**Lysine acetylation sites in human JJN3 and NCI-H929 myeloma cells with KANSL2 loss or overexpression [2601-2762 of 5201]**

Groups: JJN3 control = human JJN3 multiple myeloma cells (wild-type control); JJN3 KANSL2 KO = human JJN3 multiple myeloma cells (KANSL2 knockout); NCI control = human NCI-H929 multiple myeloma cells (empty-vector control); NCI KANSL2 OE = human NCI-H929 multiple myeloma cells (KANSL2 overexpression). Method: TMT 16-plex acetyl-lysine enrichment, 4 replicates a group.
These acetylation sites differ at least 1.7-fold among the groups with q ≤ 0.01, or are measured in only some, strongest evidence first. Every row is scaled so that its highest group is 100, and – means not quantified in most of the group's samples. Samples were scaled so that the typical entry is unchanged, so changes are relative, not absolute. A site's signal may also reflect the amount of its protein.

Calpain-15 (CAPN15 K293) [O75808]: JJN3 control = 95, JJN3 KANSL2 KO = 100, NCI control = 48, NCI KANSL2 OE = 57; Small ribosomal subunit protein eS1 (RPS3A K187) [P61247]: JJN3 control = 53, JJN3 KANSL2 KO = 46, NCI control = 92, NCI KANSL2 OE = 100; Heat shock cognate 71 kDa protein (HSPA8 K159) [P11142]: JJN3 control = 45, JJN3 KANSL2 KO = 52, NCI control = 100, NCI KANSL2 OE = 100; E3 ubiquitin-protein ligase RNF5 (RNF5 K68) [Q99942]: JJN3 control = 27, JJN3 KANSL2 KO = 31, NCI control = 85, NCI KANSL2 OE = 100; Calcium/calmodulin-dependent protein kinase type II subunit gamma (CAMK2G K268) [Q13555]: JJN3 control = 100, JJN3 KANSL2 KO = 89, NCI control = 51, NCI KANSL2 OE = 42; AMP deaminase 1 (AMPD1 K418) [P23109]: JJN3 control = 47, JJN3 KANSL2 KO = 41, NCI control = 90, NCI KANSL2 OE = 100; Menin (MEN1 K502) [O00255]: JJN3 control = 100, JJN3 KANSL2 KO = 61, NCI control = 43, NCI KANSL2 OE = 42; Gamma-interferon-inducible protein 16 (IFI16 K116) [Q16666]: JJN3 control = 34, JJN3 KANSL2 KO = 37, NCI control = 100, NCI KANSL2 OE = 100; c-Myc-binding protein (MYCBP K5) [Q99417]: JJN3 control = 72, JJN3 KANSL2 KO = 100, NCI control = 42, NCI KANSL2 OE = 52; Selenocysteine-specific elongation factor (EEFSEC K175) [P57772]: JJN3 control = 54, JJN3 KANSL2 KO = 46, NCI control = 89, NCI KANSL2 OE = 100; ATP synthase F(1) complex subunit alpha, mitochondrial (ATP5F1A K175) [P25705]: JJN3 control = 62, JJN3 KANSL2 KO = 47, NCI control = 100, NCI KANSL2 OE = 94; L-lactate dehydrogenase A chain (LDHA K14) [P00338]: JJN3 control = 51, JJN3 KANSL2 KO = 45, NCI control = 100, NCI KANSL2 OE = 97; Small ribosomal subunit protein mS23 (MRPS23 K73) [Q9Y3D9]: JJN3 control = 100, JJN3 KANSL2 KO = 96, NCI control = 38, NCI KANSL2 OE = 45; Large ribosomal subunit protein eL24 (RPL24 K147) [P83731]: JJN3 control = 47, JJN3 KANSL2 KO = 51, NCI control = 73, NCI KANSL2 OE = 100; Hydroxymethylglutaryl-CoA lyase, mitochondrial (HMGCL K48) [P35914]: JJN3 control = 100, JJN3 KANSL2 KO = 80, NCI control = 52, NCI KANSL2 OE = 49.
Cytohesin-1 (CYTH1/ARFGEF1 K160) [Q15438]: JJN3 control = 59, JJN3 KANSL2 KO = 46, NCI control = 86, NCI KANSL2 OE = 100; Acyl carrier protein, mitochondrial (NDUFAB1 K97) [O14561]: JJN3 control = 100, JJN3 KANSL2 KO = 66, NCI control = 56, NCI KANSL2 OE = 45; Mitochondrial fission regulator 1 (MTFR1 K223) [Q15390]: JJN3 control = 95, JJN3 KANSL2 KO = 100, NCI control = 42, NCI KANSL2 OE = 53; 14-3-3 protein eta (YWHAH K69) [Q04917]: JJN3 control = 94, JJN3 KANSL2 KO = 100, NCI control = 64, NCI KANSL2 OE = 47; Mitochondrial import inner membrane translocase subunit TIM44 (TIMM44 K237) [O43615]: JJN3 control = 60, JJN3 KANSL2 KO = 41, NCI control = 100, NCI KANSL2 OE = 90; Ribosomal L1 domain-containing protein 1 (RSL1D1 K448) [O76021]: JJN3 control = 78, JJN3 KANSL2 KO = 100, NCI control = 47, NCI KANSL2 OE = 49; Amidophosphoribosyltransferase (PPAT K81) [Q06203]: JJN3 control = 100, JJN3 KANSL2 KO = 100, NCI control = 46, NCI KANSL2 OE = 44; Rap guanine nucleotide exchange factor 6 (RAPGEF6 K1221) [Q8TEU7]: JJN3 control = 100, JJN3 KANSL2 KO = 93, NCI control = 48, NCI KANSL2 OE = 45; Cell cycle and apoptosis regulator protein 2 (CCAR2 K215) [Q8N163]: JJN3 control = 92, JJN3 KANSL2 KO = 100, NCI control = 49, NCI KANSL2 OE = 51; Elongation factor 1-gamma (EEF1G K434) [P26641]: JJN3 control = 79, JJN3 KANSL2 KO = 100, NCI control = 47, NCI KANSL2 OE = 50; Tyrosine--tRNA ligase, cytoplasmic (YARS1 K327) [P54577]: JJN3 control = 53, JJN3 KANSL2 KO = 49, NCI control = 100, NCI KANSL2 OE = 91; Peregrin (BRPF1 K73) [P55201]: JJN3 control = 82, JJN3 KANSL2 KO = 100, NCI control = 41, NCI KANSL2 OE = 42; Zinc finger protein 74 (ZNF74 K414) [Q16587]: JJN3 control = 100, JJN3 KANSL2 KO = 53, NCI control = 41, NCI KANSL2 OE = 41; Tripeptidyl-peptidase 2 (TPP2 K401) [P29144]: JJN3 control = 97, JJN3 KANSL2 KO = 100, NCI control = 45, NCI KANSL2 OE = 45; Sterile alpha motif domain-containing protein 9 (SAMD9 K1301) [Q5K651]: JJN3 control = 50, JJN3 KANSL2 KO = 39, NCI control = 82, NCI KANSL2 OE = 100.
Zinc finger CCCH domain-containing protein 18 (ZC3H18 K168) [Q86VM9]: JJN3 control = 100, JJN3 KANSL2 KO = 99, NCI control = 50, NCI KANSL2 OE = 53; Stress-70 protein, mitochondrial (HSPA9 K600) [P38646]: JJN3 control = 52, JJN3 KANSL2 KO = 49, NCI control = 100, NCI KANSL2 OE = 90; Tubulin alpha-1A chain (TUBA1A K40) [Q71U36]: JJN3 control = 100, JJN3 KANSL2 KO = 42, NCI control = 61, NCI KANSL2 OE = 66; Guanine nucleotide-binding protein-like 3 (GNL3 K128) [Q9BVP2]: JJN3 control = 40, JJN3 KANSL2 KO = 53, NCI control = 87, NCI KANSL2 OE = 100; PR domain zinc finger protein 1 (PRDM1 K251) [O75626]: JJN3 control = 41, JJN3 KANSL2 KO = 53, NCI control = 71, NCI KANSL2 OE = 100; D-2-hydroxyglutarate dehydrogenase, mitochondrial (D2HGDH K101) [Q8N465]: JJN3 control = 53, JJN3 KANSL2 KO = 45, NCI control = 100, NCI KANSL2 OE = 97; Small ribosomal subunit protein uS5 (RPS2 K263) [P15880]: JJN3 control = 43, JJN3 KANSL2 KO = 43, NCI control = 95, NCI KANSL2 OE = 100; PH-interacting protein (PHIP K1708) [Q8WWQ0]: JJN3 control = 58, JJN3 KANSL2 KO = 50, NCI control = 97, NCI KANSL2 OE = 100; ATP-dependent RNA helicase DDX18 (DDX18 K584) [Q9NVP1]: JJN3 control = 47, JJN3 KANSL2 KO = 33, NCI control = 79, NCI KANSL2 OE = 100; Heterogeneous nuclear ribonucleoprotein A/B (HNRNPAB K86) [Q99729]: JJN3 control = 54, JJN3 KANSL2 KO = 48, NCI control = 97, NCI KANSL2 OE = 100; ADP-sugar pyrophosphatase (NUDT5 K42) [Q9UKK9]: JJN3 control = 84, JJN3 KANSL2 KO = 100, NCI control = 43, NCI KANSL2 OE = 50; Cold-inducible RNA-binding protein (CIRBP K84) [Q14011]: JJN3 control = 36, JJN3 KANSL2 KO = 46, NCI control = 100, NCI KANSL2 OE = 94; SERPINE1 mRNA-binding protein 1 (SERBP1 K68) [Q8NC51]: JJN3 control = 99, JJN3 KANSL2 KO = 100, NCI control = 45, NCI KANSL2 OE = 62; Structural maintenance of chromosomes flexible hinge domain-containing protein 1 (SMCHD1 K680) [A6NHR9]: JJN3 control = 46, JJN3 KANSL2 KO = 38, NCI control = 74, NCI KANSL2 OE = 100; Dynamin-2 (DNM2 K508) [P50570]: JJN3 control = 55, JJN3 KANSL2 KO = 40, NCI control = 100, NCI KANSL2 OE = 90.
Formin-binding protein 4 (FNBP4 K297) [Q8N3X1]: JJN3 control = 80, JJN3 KANSL2 KO = 100, NCI control = 45, NCI KANSL2 OE = 52; Myosin-9 (MYH9 K1802) [P35579]: JJN3 control = 98, JJN3 KANSL2 KO = 100, NCI control = 56, NCI KANSL2 OE = 51; Acyl-coenzyme A thioesterase 9, mitochondrial (ACOT9 K103) [Q9Y305]: JJN3 control = 54, JJN3 KANSL2 KO = 48, NCI control = 100, NCI KANSL2 OE = 91; Small ribosomal subunit protein eS8 (RPS8 K128) [P62241]: JJN3 control = 71, JJN3 KANSL2 KO = 100, NCI control = 49, NCI KANSL2 OE = 55; Ubiquitin-like-conjugating enzyme ATG3 (ATG3 K271) [Q9NT62]: JJN3 control = 60, JJN3 KANSL2 KO = 34, NCI control = 94, NCI KANSL2 OE = 100; Peroxiredoxin-6 (PRDX6 K182) [P30041]: JJN3 control = 55, JJN3 KANSL2 KO = 34, NCI control = 100, NCI KANSL2 OE = 93; NEDD8-conjugating enzyme UBE2F (UBE2F K7) [Q969M7]: JJN3 control = 79, JJN3 KANSL2 KO = 100, NCI control = 51, NCI KANSL2 OE = 48; Cysteine and histidine-rich domain-containing protein 1 (CHORDC1 K107) [Q9UHD1]: JJN3 control = 79, JJN3 KANSL2 KO = 100, NCI control = 50, NCI KANSL2 OE = 50; DNA repair protein complementing XP-G cells (ERCC5-201 K224) [A0A090HNM7]: JJN3 control = 87, JJN3 KANSL2 KO = 100, NCI control = 47, NCI KANSL2 OE = 51; Heterogeneous nuclear ribonucleoprotein D-like (HNRNPDL K204) [O14979]: JJN3 control = 93, JJN3 KANSL2 KO = 100, NCI control = 45, NCI KANSL2 OE = 44; Nipped-B-like protein (NIPBL K357) [Q6KC79]: JJN3 control = 89, JJN3 KANSL2 KO = 100, NCI control = 47, NCI KANSL2 OE = 51; Stathmin (STMN1 K104) [P16949]: JJN3 control = 100, JJN3 KANSL2 KO = 50, NCI control = 48, NCI KANSL2 OE = 40; Ankyrin repeat domain-containing protein 12 (ANKRD12 K33) [Q6UB98]: JJN3 control = 100, JJN3 KANSL2 KO = 50, NCI control = 37, NCI KANSL2 OE = 41; Microtubule-associated protein 4 (MAP4 K1028) [P27816]: JJN3 control = 100, JJN3 KANSL2 KO = 85, NCI control = 44, NCI KANSL2 OE = 44; Dihydrolipoyl dehydrogenase, mitochondrial (DLD K104) [P09622]: JJN3 control = 64, JJN3 KANSL2 KO = 39, NCI control = 91, NCI KANSL2 OE = 100.
Histone H2A type 2-C (H2AC20/H2AC6/H2AJ K119) [Q16777]: JJN3 control = 91, JJN3 KANSL2 KO = 100, NCI control = 41, NCI KANSL2 OE = 35; Unconventional myosin-VI (MYO6 K289) [Q9UM54]: JJN3 control = 44, JJN3 KANSL2 KO = 44, NCI control = 100, NCI KANSL2 OE = 90; WD repeat-containing protein 43 (WDR43 K286) [Q15061]: JJN3 control = 50, JJN3 KANSL2 KO = 42, NCI control = 94, NCI KANSL2 OE = 100; Thioredoxin domain-containing protein 5 (TXNDC5 K113) [Q8NBS9]: JJN3 control = 47, JJN3 KANSL2 KO = 39, NCI control = 100, NCI KANSL2 OE = 90; MICOS complex subunit MIC60 (IMMT K211) [Q16891]: JJN3 control = 54, JJN3 KANSL2 KO = 46, NCI control = 96, NCI KANSL2 OE = 100; Heterogeneous nuclear ribonucleoprotein F (HNRNPF K98) [P52597]: JJN3 control = 97, JJN3 KANSL2 KO = 100, NCI control = 57, NCI KANSL2 OE = 45; Neuroblast differentiation-associated protein AHNAK (AHNAK K942) [Q09666]: JJN3 control = 100, JJN3 KANSL2 KO = 98, NCI control = 55, NCI KANSL2 OE = 49; Mediator of DNA damage checkpoint protein 1 (MDC1 K1740) [Q14676]: JJN3 control = 92, JJN3 KANSL2 KO = 100, NCI control = 49, NCI KANSL2 OE = 51; Probable ATP-dependent RNA helicase DDX46 (DDX46 K123) [Q7L014]: JJN3 control = 48, JJN3 KANSL2 KO = 53, NCI control = 100, NCI KANSL2 OE = 96; Telomeric repeat-binding factor 2-interacting protein 1 (TERF2IP K208) [Q9NYB0]: JJN3 control = 99, JJN3 KANSL2 KO = 100, NCI control = 53, NCI KANSL2 OE = 55; 10 kDa heat shock protein, mitochondrial (HSPE1 K36) [P61604]: JJN3 control = 53, JJN3 KANSL2 KO = 43, NCI control = 100, NCI KANSL2 OE = 79; Testin (TES K152) [Q9UGI8]: JJN3 control = 44, JJN3 KANSL2 KO = 42, NCI control = 100, NCI KANSL2 OE = 82; 3-ketodihydrosphingosine reductase (KDSR K68) [Q06136]: JJN3 control = 46, JJN3 KANSL2 KO = 40, NCI control = 100, NCI KANSL2 OE = 88; Mastermind-like protein 3 (MAML3 K190) [Q96JK9]: JJN3 control = 95, JJN3 KANSL2 KO = 100, NCI control = 64, NCI KANSL2 OE = 40; Translocon-associated protein subunit gamma (SSR3 K103) [Q9UNL2]: JJN3 control = 28, JJN3 KANSL2 KO = 37, NCI control = 87, NCI KANSL2 OE = 100.
Succinyl-CoA:3-ketoacid coenzyme A transferase 1, mitochondrial (OXCT1 K463) [P55809]: JJN3 control = 100, JJN3 KANSL2 KO = 98, NCI control = 58, NCI KANSL2 OE = 46; Large ribosomal subunit protein uL2 (RPL8 K144) [P62917]: JJN3 control = 49, JJN3 KANSL2 KO = 43, NCI control = 90, NCI KANSL2 OE = 100; Splicing factor 3B subunit 6 (SF3B6 K7) [Q9Y3B4]: JJN3 control = 99, JJN3 KANSL2 KO = 100, NCI control = 50, NCI KANSL2 OE = 38; 28S ribosomal protein S7, mitochondrial (MRPS7 K125) [Q9Y2R9]: JJN3 control = 90, JJN3 KANSL2 KO = 100, NCI control = 46, NCI KANSL2 OE = 40; Arginine/serine-rich protein PNISR (PNISR K730) [Q8TF01]: JJN3 control = 73, JJN3 KANSL2 KO = 100, NCI control = 48, NCI KANSL2 OE = 41; Large ribosomal subunit protein uL1 (RPL10A K156) [P62906]: JJN3 control = 41, JJN3 KANSL2 KO = 40, NCI control = 85, NCI KANSL2 OE = 100; Protein FRA10AC1 (FRA10AC1 K36) [Q70Z53]: JJN3 control = 65, JJN3 KANSL2 KO = 49, NCI control = 100, NCI KANSL2 OE = 98; Nitrogen permease regulator 3-like protein (NPRL3 K87) [Q12980]: JJN3 control = 100, JJN3 KANSL2 KO = 80, NCI control = 55, NCI KANSL2 OE = 50; Nuclear pore complex protein Nup50 (NUP50 K8) [Q9UKX7]: JJN3 control = 55, JJN3 KANSL2 KO = 100, NCI control = 42, NCI KANSL2 OE = 55; RUN and FYVE domain-containing protein 1 (RUFY1 K653) [Q96T51]: JJN3 control = 40, JJN3 KANSL2 KO = 35, NCI control = 100, NCI KANSL2 OE = 76; DNA repair protein RAD50 (RAD50 K321) [Q92878]: JJN3 control = 57, JJN3 KANSL2 KO = 36, NCI control = 100, NCI KANSL2 OE = 80; Protein kinase C and casein kinase substrate in neurons protein 1 (PACSIN1/PACSIN2 K144) [Q9BY11]: JJN3 control = 45, JJN3 KANSL2 KO = 51, NCI control = 100, NCI KANSL2 OE = 91; Actin-related protein 6 (ACTR6 K260) [Q9GZN1]: JJN3 control = 100, JJN3 KANSL2 KO = 89, NCI control = 41, NCI KANSL2 OE = 44; Eukaryotic translation initiation factor 3 subunit J (EIF3J K117) [O75822]: JJN3 control = 85, JJN3 KANSL2 KO = 100, NCI control = 51, NCI KANSL2 OE = 52; RNA-binding protein 28 (RBM28 K425) [Q9NW13]: JJN3 control = 41, JJN3 KANSL2 KO = 39, NCI control = 100, NCI KANSL2 OE = 96.
28S rRNA (cytosine(4447)-C(5))-methyltransferase (NOP2 K91) [P46087]: JJN3 control = 69, JJN3 KANSL2 KO = 100, NCI control = 46, NCI KANSL2 OE = 46; Spectrin alpha chain, non-erythrocytic 1 (SPTAN1 K1326) [Q13813]: JJN3 control = 90, JJN3 KANSL2 KO = 100, NCI control = 53, NCI KANSL2 OE = 47; Holliday junction recognition protein (HJURP K681) [Q8NCD3]: JJN3 control = 100, JJN3 KANSL2 KO = 68, NCI control = 40, NCI KANSL2 OE = 51; Ubiquitin-conjugating enzyme E2 E2 (UBE2E2 K52) [Q96LR5]: JJN3 control = 100, JJN3 KANSL2 KO = 86, NCI control = 42, NCI KANSL2 OE = 52; AT-rich interactive domain-containing protein 2 (ARID2 K1516) [Q68CP9]: JJN3 control = 42, JJN3 KANSL2 KO = 51, NCI control = 100, NCI KANSL2 OE = 88; CTD small phosphatase-like protein 2 (CTDSPL2 K26) [Q05D32]: JJN3 control = 100, JJN3 KANSL2 KO = 90, NCI control = 43, NCI KANSL2 OE = 40; Probable ATP-dependent RNA helicase DDX46 (DDX46 K146) [Q7L014]: JJN3 control = 40, JJN3 KANSL2 KO = 67, NCI control = 92, NCI KANSL2 OE = 100; UDP-glucose 6-dehydrogenase (UGDH K107) [O60701]: JJN3 control = 100, JJN3 KANSL2 KO = 94, NCI control = 57, NCI KANSL2 OE = 49; Protein NipSnap homolog 3A (NIPSNAP3A K166) [Q9UFN0]: JJN3 control = 100, JJN3 KANSL2 KO = 90, NCI control = 58, NCI KANSL2 OE = 45; Integrator complex subunit 12 (INTS12 K63) [Q96CB8]: JJN3 control = 100, JJN3 KANSL2 KO = 85, NCI control = 46, NCI KANSL2 OE = 55; 28S rRNA (cytosine(4447)-C(5))-methyltransferase (NOP2 K757) [P46087]: JJN3 control = 100, JJN3 KANSL2 KO = 99, NCI control = 53, NCI KANSL2 OE = 53; Splicing factor, proline- and glutamine-rich (SFPQ K211) [P23246]: JJN3 control = 47, JJN3 KANSL2 KO = 100, NCI control = 43, NCI KANSL2 OE = 53; Cip1-interacting zinc finger protein (CIZ1 K340) [Q9ULV3]: JJN3 control = 100, JJN3 KANSL2 KO = 96, NCI control = 49, NCI KANSL2 OE = 56; Small ribosomal subunit protein eS6 (RPS6 K119) [P62753]: JJN3 control = 45, JJN3 KANSL2 KO = 41, NCI control = 92, NCI KANSL2 OE = 100; Nuclear mitotic apparatus protein 1 (NUMA1 K1430) [Q14980]: JJN3 control = 100, JJN3 KANSL2 KO = 90, NCI control = 46, NCI KANSL2 OE = 47.
WW domain-binding protein 11 (WBP11 K13) [Q9Y2W2]: JJN3 control = 100, JJN3 KANSL2 KO = 81, NCI control = 44, NCI KANSL2 OE = 46; Protein Niban 1 (NIBAN1 K564) [Q9BZQ8]: JJN3 control = 50, JJN3 KANSL2 KO = 67, NCI control = 100, NCI KANSL2 OE = 90; Lysine-specific demethylase 3A (KDM3A K421) [Q9Y4C1]: JJN3 control = 100, JJN3 KANSL2 KO = 88, NCI control = 45, NCI KANSL2 OE = 43; Transcription elongation factor A protein 1 (TCEA1 K252) [A0A1W2PPZ5]: JJN3 control = 84, JJN3 KANSL2 KO = 100, NCI control = 49, NCI KANSL2 OE = 44; Gamma-taxilin (TXLNG K321) [Q9NUQ3]: JJN3 control = 39, JJN3 KANSL2 KO = 42, NCI control = 82, NCI KANSL2 OE = 100; Small ribosomal subunit protein eS6 (RPS6 K149) [P62753]: JJN3 control = 44, JJN3 KANSL2 KO = 43, NCI control = 100, NCI KANSL2 OE = 99; SET-binding protein (SETBP1 K496) [Q9Y6X0]: JJN3 control = 47, JJN3 KANSL2 KO = 56, NCI control = 86, NCI KANSL2 OE = 100; Probable helicase senataxin (SETX K1647) [Q7Z333]: JJN3 control = 100, JJN3 KANSL2 KO = 90, NCI control = 54, NCI KANSL2 OE = 49; tRNA (guanine(37)-N(1))-methyltransferase (TRMT5 K490) [Q32P41]: JJN3 control = 100, JJN3 KANSL2 KO = 68, NCI control = 45, NCI KANSL2 OE = 45; Retinoblastoma-binding protein 5 (RBBP5 K500) [Q15291]: JJN3 control = 88, JJN3 KANSL2 KO = 100, NCI control = 51, NCI KANSL2 OE = 48; Large ribosomal subunit protein eL31 (RPL31 K39) [P62899]: JJN3 control = 43, JJN3 KANSL2 KO = 60, NCI control = 100, NCI KANSL2 OE = 99; PEST proteolytic signal-containing nuclear protein (PCNP K89) [Q8WW12]: JJN3 control = 80, JJN3 KANSL2 KO = 100, NCI control = 46, NCI KANSL2 OE = 53; tRNA-dihydrouridine(47) synthase [NAD(P)(+)]-like (DUS3L K31) [Q96G46]: JJN3 control = 48, JJN3 KANSL2 KO = 45, NCI control = 77, NCI KANSL2 OE = 100; Ubiquitin carboxyl-terminal hydrolase isozyme L1 (UCHL1 K195) [P09936]: JJN3 control = 46, JJN3 KANSL2 KO = 40, NCI control = 92, NCI KANSL2 OE = 100; YTH domain-containing protein 1 (YTHDC1 K82) [Q96MU7]: JJN3 control = 100, JJN3 KANSL2 KO = 91, NCI control = 49, NCI KANSL2 OE = 50.
G patch domain-containing protein 8 (GPATCH8 K376) [Q9UKJ3]: JJN3 control = 86, JJN3 KANSL2 KO = 100, NCI control = 47, NCI KANSL2 OE = 48; Inhibitor of nuclear factor kappa-B kinase subunit beta (IKBKB K467) [O14920]: JJN3 control = 100, JJN3 KANSL2 KO = 92, NCI control = 53, NCI KANSL2 OE = 48; Transcription regulator protein BACH2 (BACH2 K505) [Q9BYV9]: JJN3 control = 90, JJN3 KANSL2 KO = 100, NCI control = 39, NCI KANSL2 OE = 39; Large ribosomal subunit protein eL28 (RPL28 K19) [P46779]: JJN3 control = 46, JJN3 KANSL2 KO = 41, NCI control = 89, NCI KANSL2 OE = 100; Glycine dehydrogenase (decarboxylating), mitochondrial (GLDC K789) [P23378]: JJN3 control = 48, JJN3 KANSL2 KO = 47, NCI control = 97, NCI KANSL2 OE = 100; DnaJ homolog subfamily B member 11 (DNAJB11 K247) [Q9UBS4]: JJN3 control = 39, JJN3 KANSL2 KO = 39, NCI control = 88, NCI KANSL2 OE = 100; Methyl-CpG-binding protein 2 (MECP2 K331) [P51608]: JJN3 control = 44, JJN3 KANSL2 KO = 45, NCI control = 100, NCI KANSL2 OE = 88; Prelamin-A/C (LMNA K32) [P02545]: JJN3 control = 42, JJN3 KANSL2 KO = 55, NCI control = 100, NCI KANSL2 OE = 89; Nuclear speckle splicing regulatory protein 1 (NSRP1 K231) [Q9H0G5]: JJN3 control = 87, JJN3 KANSL2 KO = 100, NCI control = 49, NCI KANSL2 OE = 55; TATA-binding protein-associated factor 2N (TAF15 K261) [Q92804]: JJN3 control = 47, JJN3 KANSL2 KO = 48, NCI control = 100, NCI KANSL2 OE = 97; Nuclear factor related to kappa-B-binding protein (NFRKB K1083) [Q6P4R8]: JJN3 control = 89, JJN3 KANSL2 KO = 100, NCI control = 83, NCI KANSL2 OE = 45; Small ribosomal subunit protein uS17 (RPS11 K45) [P62280]: JJN3 control = 100, JJN3 KANSL2 KO = 90, NCI control = 47, NCI KANSL2 OE = 51; Stress-70 protein, mitochondrial (HSPA9 K653) [P38646]: JJN3 control = 55, JJN3 KANSL2 KO = 46, NCI control = 100, NCI KANSL2 OE = 90; DNA topoisomerase 1 (TOP1 K333) [P11387]: JJN3 control = 48, JJN3 KANSL2 KO = 52, NCI control = 100, NCI KANSL2 OE = 92; DnaJ homolog subfamily B member 1 (DNAJB1 K248) [P25685]: JJN3 control = 56, JJN3 KANSL2 KO = 49, NCI control = 84, NCI KANSL2 OE = 100.
Leucine-rich PPR motif-containing protein, mitochondrial (LRPPRC K107) [P42704]: JJN3 control = 56, JJN3 KANSL2 KO = 48, NCI control = 95, NCI KANSL2 OE = 100; Large ribosomal subunit protein eL28 (RPL28 K33) [P46779]: JJN3 control = 40, JJN3 KANSL2 KO = 50, NCI control = 83, NCI KANSL2 OE = 100; Ribosome-binding protein 1 (RRBP1 K841) [Q9P2E9]: JJN3 control = 47, JJN3 KANSL2 KO = 48, NCI control = 100, NCI KANSL2 OE = 74; Small ribosomal subunit protein eS12 (RPS12 K93) [P25398]: JJN3 control = 44, JJN3 KANSL2 KO = 41, NCI control = 100, NCI KANSL2 OE = 97; Histone H2A type 2-B (H2AC21 K125) [Q8IUE6]: JJN3 control = 44, JJN3 KANSL2 KO = 49, NCI control = 100, NCI KANSL2 OE = 83; Puromycin-sensitive aminopeptidase (NPEPPS K829) [P55786]: JJN3 control = 85, JJN3 KANSL2 KO = 100, NCI control = 56, NCI KANSL2 OE = 51; 6-phosphogluconate dehydrogenase, decarboxylating (PGD K309) [P52209]: JJN3 control = 74, JJN3 KANSL2 KO = 100, NCI control = 54, NCI KANSL2 OE = 46; O-acetyl-ADP-ribose deacetylase 1 (OARD1 K51) [Q9Y530]: JJN3 control = 100, JJN3 KANSL2 KO = 90, NCI control = 54, NCI KANSL2 OE = 47; Zinc finger matrin-type protein 2 (ZMAT2 K123) [Q96NC0]: JJN3 control = 60, JJN3 KANSL2 KO = 38, NCI control = 100, NCI KANSL2 OE = 100; Nucleolar transcription factor 1 (UBTF K45) [P17480]: JJN3 control = 40, JJN3 KANSL2 KO = 44, NCI control = 89, NCI KANSL2 OE = 100; Myocardin-related transcription factor B (MRTFB K879) [Q9ULH7]: JJN3 control = 53, JJN3 KANSL2 KO = 46, NCI control = 62, NCI KANSL2 OE = 100; 40S ribosomal protein SA (RPSA K57) [P08865]: JJN3 control = 48, JJN3 KANSL2 KO = 31, NCI control = 100, NCI KANSL2 OE = 84; Prostaglandin E synthase 3 (PTGES3 K35) [Q15185]: JJN3 control = 46, JJN3 KANSL2 KO = 44, NCI control = 100, NCI KANSL2 OE = 82; Coatomer subunit beta (COPB1 K712) [P53618]: JJN3 control = 49, JJN3 KANSL2 KO = 53, NCI control = 98, NCI KANSL2 OE = 100; Large ribosomal subunit protein eL37 (RPL37 K52) [P61927]: JJN3 control = 50, JJN3 KANSL2 KO = 40, NCI control = 84, NCI KANSL2 OE = 100.
Protein lin-54 homolog (LIN54 K659) [Q6MZP7]: JJN3 control = 56, JJN3 KANSL2 KO = 46, NCI control = 85, NCI KANSL2 OE = 100; Glucosidase 2 subunit beta (PRKCSH K180) [P14314]: JJN3 control = 45, JJN3 KANSL2 KO = 53, NCI control = 100, NCI KANSL2 OE = 97; ATP-binding cassette sub-family F member 1 (ABCF1 K603) [Q8NE71]: JJN3 control = 50, JJN3 KANSL2 KO = 30, NCI control = 100, NCI KANSL2 OE = 89; Large ribosomal subunit protein eL14 (RPL14 K187) [P50914]: JJN3 control = 97, JJN3 KANSL2 KO = 100, NCI control = 54, NCI KANSL2 OE = 57; Acetyl-coenzyme A synthetase 2-like, mitochondrial (ACSS1 K233) [Q9NUB1]: JJN3 control = 46, JJN3 KANSL2 KO = 38, NCI control = 100, NCI KANSL2 OE = 88; Histone-lysine N-methyltransferase 2A (KMT2A K2958) [Q03164]: JJN3 control = 100, JJN3 KANSL2 KO = 94, NCI control = 50, NCI KANSL2 OE = 54; Metastasis-associated protein MTA2 (MTA2 K405) [O94776]: JJN3 control = 50, JJN3 KANSL2 KO = 30, NCI control = 80, NCI KANSL2 OE = 100; Poly [ADP-ribose] polymerase 1 (PARP1 K852) [P09874]: JJN3 control = 100, JJN3 KANSL2 KO = 89, NCI control = 51, NCI KANSL2 OE = 42; Glycine dehydrogenase (decarboxylating), mitochondrial (GLDC K682) [P23378]: JJN3 control = 52, JJN3 KANSL2 KO = 44, NCI control = 91, NCI KANSL2 OE = 100; Interferon-induced GTP-binding protein Mx1 (MX1 K548) [P20591]: JJN3 control = 42, JJN3 KANSL2 KO = 49, NCI control = 99, NCI KANSL2 OE = 100; RNA-binding protein 44 (RBM44 K598) [Q6ZP01]: JJN3 control = 100, JJN3 KANSL2 KO = 95, NCI control = 51, NCI KANSL2 OE = 49; Protein SON (SON K106) [P18583]: JJN3 control = 100, JJN3 KANSL2 KO = 100, NCI control = 48, NCI KANSL2 OE = 48.